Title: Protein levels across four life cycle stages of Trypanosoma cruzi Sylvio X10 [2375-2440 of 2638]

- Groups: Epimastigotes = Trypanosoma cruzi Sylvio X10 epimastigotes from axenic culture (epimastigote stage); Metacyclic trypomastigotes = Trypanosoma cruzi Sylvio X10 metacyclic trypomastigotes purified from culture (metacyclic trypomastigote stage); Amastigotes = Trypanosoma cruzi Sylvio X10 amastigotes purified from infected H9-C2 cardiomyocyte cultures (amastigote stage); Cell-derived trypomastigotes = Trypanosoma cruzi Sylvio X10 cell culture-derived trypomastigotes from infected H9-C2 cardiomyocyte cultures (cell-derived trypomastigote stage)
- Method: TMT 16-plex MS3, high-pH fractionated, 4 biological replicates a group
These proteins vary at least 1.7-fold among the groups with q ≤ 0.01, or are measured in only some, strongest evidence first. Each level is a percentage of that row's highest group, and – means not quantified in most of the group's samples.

{"gene": "TCDM_08233", "accession": "V5B853", "protein_name": "Uncharacterized protein", "Epimastigotes": 100, "Metacyclic trypomastigotes": 62, "Amastigotes": 39, "Cell-derived trypomastigotes": 47}
{"gene": "MOQ_004807", "accession": "K2M8I5", "protein_name": "Uncharacterized protein", "Epimastigotes": 44, "Metacyclic trypomastigotes": 100, "Amastigotes": 48, "Cell-derived trypomastigotes": 62}
{"gene": "Tc00.1047053511733.120", "accession": "Q4D6Q3", "protein_name": "Fas-binding factor 1 C-terminal domain-containing protein", "Epimastigotes": 68, "Metacyclic trypomastigotes": 79, "Amastigotes": 100, "Cell-derived trypomastigotes": 43}
{"gene": "ECC02_007059", "accession": "A0A7J6Y109", "protein_name": "TOG domain-containing protein", "Epimastigotes": 100, "Metacyclic trypomastigotes": 51, "Amastigotes": 51, "Cell-derived trypomastigotes": 74}
{"gene": "Tc00.1047053504147.330", "accession": "Q4DZL6", "protein_name": "Nucleoporin", "Epimastigotes": 65, "Metacyclic trypomastigotes": 100, "Amastigotes": 73, "Cell-derived trypomastigotes": 47}
{"gene": "C4B63_20g195", "accession": "A0A2V2VHZ0", "protein_name": "C2HC/C3H-type domain-containing protein", "Epimastigotes": 63, "Metacyclic trypomastigotes": 50, "Amastigotes": 40, "Cell-derived trypomastigotes": 100}
{"gene": "TCDM_11532", "accession": "V5B059", "protein_name": "C3H1-type domain-containing protein", "Epimastigotes": 100, "Metacyclic trypomastigotes": 51, "Amastigotes": 87, "Cell-derived trypomastigotes": 70}
{"gene": "C4B63_8g47", "accession": "A0A2V2VVD5", "protein_name": "Putative telomerase component", "Epimastigotes": 100, "Metacyclic trypomastigotes": 62, "Amastigotes": 56, "Cell-derived trypomastigotes": 73}
{"gene": "C4B63_170g15", "accession": "A0A2V2UMG6", "protein_name": "Aminopeptidase", "Epimastigotes": 59, "Metacyclic trypomastigotes": 57, "Amastigotes": 100, "Cell-derived trypomastigotes": 86}
{"gene": "MOQ_001810", "accession": "K2NFB9", "protein_name": "Serine aminopeptidase S33 domain-containing protein", "Epimastigotes": 86, "Metacyclic trypomastigotes": 84, "Amastigotes": 50, "Cell-derived trypomastigotes": 100}
{"gene": "C4B63_10g482", "accession": "A0A2V2VS65", "protein_name": "DNA-directed RNA polymerase II subunit RPB4", "Epimastigotes": 68, "Metacyclic trypomastigotes": 76, "Amastigotes": 100, "Cell-derived trypomastigotes": 43}
{"gene": "C4B63_9g248", "accession": "A0A2V2VTE2", "protein_name": "Intraflagellar transport protein 43", "Epimastigotes": 45, "Metacyclic trypomastigotes": 100, "Amastigotes": 73, "Cell-derived trypomastigotes": 54}
{"gene": "C4B63_11g84", "accession": "A0A2V2VWJ8", "protein_name": "Cilia- and flagella-associated protein 251", "Epimastigotes": 55, "Metacyclic trypomastigotes": 100, "Amastigotes": 44, "Cell-derived trypomastigotes": 86}
{"gene": "Tc00.1047053509859.10", "accession": "Q4D4Y3", "protein_name": "BAR domain-containing protein", "Epimastigotes": 96, "Metacyclic trypomastigotes": 81, "Amastigotes": 48, "Cell-derived trypomastigotes": 100}
{"gene": "TCDM_07755", "accession": "V5ATV5", "protein_name": "DUF4200 domain-containing protein", "Epimastigotes": 48, "Metacyclic trypomastigotes": 100, "Amastigotes": 59, "Cell-derived trypomastigotes": 81}
{"gene": "MOQ_004370", "accession": "K2N1D5", "protein_name": "Polyadenylate-binding protein", "Epimastigotes": 100, "Metacyclic trypomastigotes": 54, "Amastigotes": 58, "Cell-derived trypomastigotes": 69}
{"gene": "C3747_55g118", "accession": "A0A2V2WTN5", "protein_name": "Uncharacterized protein", "Epimastigotes": 57, "Metacyclic trypomastigotes": 53, "Amastigotes": 52, "Cell-derived trypomastigotes": 100}
{"gene": "C3747_16g195", "accession": "A0A2V2XGJ9", "protein_name": "Putative elongation factor 1-gamma (EF-1-gamma)", "Epimastigotes": 92, "Metacyclic trypomastigotes": 81, "Amastigotes": 51, "Cell-derived trypomastigotes": 100}
{"gene": "C4B63_23g217", "accession": "A0A2V2VIT8", "protein_name": "Present in the outer mitochondrial membrane proteome 24", "Epimastigotes": 100, "Metacyclic trypomastigotes": 55, "Amastigotes": 94, "Cell-derived trypomastigotes": 67}
{"gene": "TCDM_02024", "accession": "V5BN78", "protein_name": "SUI1 domain-containing protein", "Epimastigotes": 100, "Metacyclic trypomastigotes": 56, "Amastigotes": 53, "Cell-derived trypomastigotes": 75}
{"gene": "C3747_81g80", "accession": "A0A2V2WKU8", "protein_name": "NLE domain-containing protein", "Epimastigotes": 70, "Metacyclic trypomastigotes": 48, "Amastigotes": 98, "Cell-derived trypomastigotes": 100}
{"gene": "C4B63_41g240", "accession": "A0A2V2V8H6", "protein_name": "Bromo domain-containing protein", "Epimastigotes": 53, "Metacyclic trypomastigotes": 57, "Amastigotes": 100, "Cell-derived trypomastigotes": 50}
{"gene": "TCDM_07641", "accession": "V5BE63", "protein_name": "Uncharacterized protein", "Epimastigotes": 100, "Metacyclic trypomastigotes": 67, "Amastigotes": 65, "Cell-derived trypomastigotes": 48}
{"gene": "C3747_9g412", "accession": "A0A2V2XGG7", "protein_name": "Nuclear RNA export factor 1/2", "Epimastigotes": 100, "Metacyclic trypomastigotes": 56, "Amastigotes": 65, "Cell-derived trypomastigotes": 95}
{"gene": "C4B63_11g491", "accession": "A0A2V2VT50", "protein_name": "Trypanothione synthetase", "Epimastigotes": 88, "Metacyclic trypomastigotes": 89, "Amastigotes": 100, "Cell-derived trypomastigotes": 53}
{"gene": "TCDM_04587", "accession": "V5BQC9", "protein_name": "DNA repair protein RAD50", "Epimastigotes": 100, "Metacyclic trypomastigotes": 65, "Amastigotes": 68, "Cell-derived trypomastigotes": 55}
{"gene": "C3747_9g251", "accession": "A0A2V2XFM0", "protein_name": "Putative calpain cysteine peptidase", "Epimastigotes": 81, "Metacyclic trypomastigotes": 100, "Amastigotes": 46, "Cell-derived trypomastigotes": 64}
{"gene": "C4B63_69g27", "accession": "A0A2V2UWG2", "protein_name": "Putative 35 kDa cyclophilin", "Epimastigotes": 62, "Metacyclic trypomastigotes": 100, "Amastigotes": 40, "Cell-derived trypomastigotes": 58}
{"gene": "C3747_25g173", "accession": "A0A2V2X5N1", "protein_name": "SBDS-like protein", "Epimastigotes": 52, "Metacyclic trypomastigotes": 100, "Amastigotes": 43, "Cell-derived trypomastigotes": 99}
{"gene": "C4B63_116g22", "accession": "A0A2V2UQS6", "protein_name": "C3H1-type domain-containing protein", "Epimastigotes": 77, "Metacyclic trypomastigotes": 50, "Amastigotes": 98, "Cell-derived trypomastigotes": 100}
{"gene": "TCDM_09034", "accession": "V5BFJ0", "protein_name": "Uncharacterized protein", "Epimastigotes": 100, "Metacyclic trypomastigotes": 49, "Amastigotes": 50, "Cell-derived trypomastigotes": 83}
{"gene": "MOQ_009016", "accession": "K2LX98", "protein_name": "Guide RNA binding protein", "Epimastigotes": 100, "Metacyclic trypomastigotes": 45, "Amastigotes": 84, "Cell-derived trypomastigotes": 62}
{"gene": "ECC02_004822", "accession": "A0A7J6Y7H5", "protein_name": "dihydrolipoyllysine-residue succinyltransferase", "Epimastigotes": 74, "Metacyclic trypomastigotes": 100, "Amastigotes": 74, "Cell-derived trypomastigotes": 46}
{"gene": "TCDM_10202", "accession": "V5AN63", "protein_name": "TAP42-like protein", "Epimastigotes": 100, "Metacyclic trypomastigotes": 63, "Amastigotes": 95, "Cell-derived trypomastigotes": 56}
{"gene": "A0A024A3P0", "accession": "A0A024A3P0", "protein_name": "Putative RNA binding protein", "Epimastigotes": 100, "Metacyclic trypomastigotes": 43, "Amastigotes": 65, "Cell-derived trypomastigotes": 81}
{"gene": "TCDM_10080", "accession": "V5B8C6", "protein_name": "Obg-like ATPase 1", "Epimastigotes": 54, "Metacyclic trypomastigotes": 67, "Amastigotes": 92, "Cell-derived trypomastigotes": 100}
{"gene": "MOQ_007141", "accession": "K2MPW3", "protein_name": "Regulator of chromosome condensation 1-like protein", "Epimastigotes": 89, "Metacyclic trypomastigotes": 48, "Amastigotes": 100, "Cell-derived trypomastigotes": 69}
{"gene": "C4B63_7g81", "accession": "A0A2V2VV20", "protein_name": "Twinfilin", "Epimastigotes": 49, "Metacyclic trypomastigotes": 61, "Amastigotes": 100, "Cell-derived trypomastigotes": 63}
{"gene": "ECC02_013473", "accession": "A0A7J6XIE0", "protein_name": "Histidine kinase DNA gyrase B HSP90 like ATPase", "Epimastigotes": 100, "Metacyclic trypomastigotes": 43, "Amastigotes": 84, "Cell-derived trypomastigotes": 96}
{"gene": "TCDM_03483", "accession": "V5B3K7", "protein_name": "Flagellum targeting protein kharon1", "Epimastigotes": 54, "Metacyclic trypomastigotes": 100, "Amastigotes": 82, "Cell-derived trypomastigotes": 75}
{"gene": "TCDM_08701", "accession": "V5ARP0", "protein_name": "propanoyl-CoA C-acyltransferase", "Epimastigotes": 100, "Metacyclic trypomastigotes": 72, "Amastigotes": 55, "Cell-derived trypomastigotes": 53}
{"gene": "MOQ_003716", "accession": "K2NC28", "protein_name": "Chaperonin HSP60, mitochondrial, putative", "Epimastigotes": 81, "Metacyclic trypomastigotes": 50, "Amastigotes": 100, "Cell-derived trypomastigotes": 86}
{"gene": "C4B63_52g161", "accession": "A0A2V2V787", "protein_name": "tyrosine--tRNA ligase", "Epimastigotes": 99, "Metacyclic trypomastigotes": 59, "Amastigotes": 57, "Cell-derived trypomastigotes": 100}
{"gene": "TCDM_06028", "accession": "V5BCY2", "protein_name": "Peptidase S54 rhomboid domain-containing protein", "Epimastigotes": 53, "Metacyclic trypomastigotes": 100, "Amastigotes": 93, "Cell-derived trypomastigotes": 88}
{"gene": "C4B63_19g30", "accession": "A0A2V2VIF1", "protein_name": "cysteine desulfurase", "Epimastigotes": 100, "Metacyclic trypomastigotes": 82, "Amastigotes": 74, "Cell-derived trypomastigotes": 54}
{"gene": "C3747_115g193", "accession": "A0A2V2WEY7", "protein_name": "HECT domain-containing protein", "Epimastigotes": 88, "Metacyclic trypomastigotes": 44, "Amastigotes": 100, "Cell-derived trypomastigotes": 65}
{"gene": "C4B63_2g1360c", "accession": "A0A2V2W1V7", "protein_name": "Glycine cleavage system H protein", "Epimastigotes": 100, "Metacyclic trypomastigotes": 82, "Amastigotes": 90, "Cell-derived trypomastigotes": 55}
{"gene": "TCDM_14415", "accession": "V5BM74", "protein_name": "Dynein light chain roadblock", "Epimastigotes": 44, "Metacyclic trypomastigotes": 100, "Amastigotes": 57, "Cell-derived trypomastigotes": 89}
{"gene": "MOQ_004543", "accession": "K2M9C1", "protein_name": "Trans-sialidase, putative", "Epimastigotes": 81, "Metacyclic trypomastigotes": 100, "Amastigotes": 43, "Cell-derived trypomastigotes": 46}
{"gene": "C4B63_128g43", "accession": "A0A2V2UQ84", "protein_name": "adenylate cyclase", "Epimastigotes": 61, "Metacyclic trypomastigotes": 75, "Amastigotes": 100, "Cell-derived trypomastigotes": 51}
{"gene": "TCDM_08186", "accession": "V5B895", "protein_name": "Leucine-rich repeat-containing protein 51", "Epimastigotes": 48, "Metacyclic trypomastigotes": 95, "Amastigotes": 44, "Cell-derived trypomastigotes": 100}
{"gene": "TCDM_01135", "accession": "V5BQE7", "protein_name": "Intraflagellar transport protein 122 homolog", "Epimastigotes": 49, "Metacyclic trypomastigotes": 100, "Amastigotes": 78, "Cell-derived trypomastigotes": 69}
{"gene": "TCDM_08151", "accession": "V5ASY8", "protein_name": "Uncharacterized protein", "Epimastigotes": 52, "Metacyclic trypomastigotes": 89, "Amastigotes": 100, "Cell-derived trypomastigotes": 71}
{"gene": "C4B63_13g258", "accession": "A0A2V2VNP9", "protein_name": "Protein MEMO1", "Epimastigotes": 56, "Metacyclic trypomastigotes": 85, "Amastigotes": 100, "Cell-derived trypomastigotes": 91}
{"gene": "TCDM_04471", "accession": "V5B0W6", "protein_name": "C3H1-type domain-containing protein", "Epimastigotes": 76, "Metacyclic trypomastigotes": 100, "Amastigotes": 90, "Cell-derived trypomastigotes": 57}
{"gene": "Tc00.1047053507023.280", "accession": "Q4DZ57", "protein_name": "Adenylate kinase isoenzyme 6 homolog", "Epimastigotes": 100, "Metacyclic trypomastigotes": 43, "Amastigotes": 82, "Cell-derived trypomastigotes": 91}
{"gene": "C3747_112g80", "accession": "A0A2V2WDH9", "protein_name": "Putative inositol/phosphatidylinositol phosphatase", "Epimastigotes": 54, "Metacyclic trypomastigotes": 55, "Amastigotes": 97, "Cell-derived trypomastigotes": 100}
{"gene": "TCDM_04558", "accession": "V5DH50", "protein_name": "C3H1-type domain-containing protein", "Epimastigotes": 72, "Metacyclic trypomastigotes": 45, "Amastigotes": 100, "Cell-derived trypomastigotes": 75}
{"gene": "C3747_4g713", "accession": "A0A2V2XJ73", "protein_name": "Uncharacterized protein", "Epimastigotes": 76, "Metacyclic trypomastigotes": 48, "Amastigotes": 78, "Cell-derived trypomastigotes": 100}
{"gene": "TCDM_02039", "accession": "V5DPB1", "protein_name": "Uncharacterized protein", "Epimastigotes": 100, "Metacyclic trypomastigotes": 65, "Amastigotes": 45, "Cell-derived trypomastigotes": 62}
{"gene": "C3747_158g74", "accession": "A0A2V2W792", "protein_name": "NUP-1 protein", "Epimastigotes": 72, "Metacyclic trypomastigotes": 94, "Amastigotes": 100, "Cell-derived trypomastigotes": 52}
{"gene": "C3747_31g69", "accession": "A0A2V2X2U6", "protein_name": "DNA polymerase", "Epimastigotes": 100, "Metacyclic trypomastigotes": 91, "Amastigotes": 66, "Cell-derived trypomastigotes": 55}
{"gene": "TCDM_03084", "accession": "V5B4K7", "protein_name": "Inositol-1-monophosphatase", "Epimastigotes": 49, "Metacyclic trypomastigotes": 79, "Amastigotes": 87, "Cell-derived trypomastigotes": 100}
{"gene": "KYNU", "accession": "A0A2V2UNV9", "protein_name": "Kynureninase", "Epimastigotes": 56, "Metacyclic trypomastigotes": 100, "Amastigotes": 77, "Cell-derived trypomastigotes": 76}
{"gene": "C4B63_40g106", "accession": "A0A2V2V727", "protein_name": "AP-3 complex subunit beta", "Epimastigotes": 47, "Metacyclic trypomastigotes": 65, "Amastigotes": 100, "Cell-derived trypomastigotes": 70}
{"gene": "C3747_2g113", "accession": "A0A2V2XLQ1", "protein_name": "Uncharacterized protein", "Epimastigotes": 66, "Metacyclic trypomastigotes": 100, "Amastigotes": 67, "Cell-derived trypomastigotes": 55}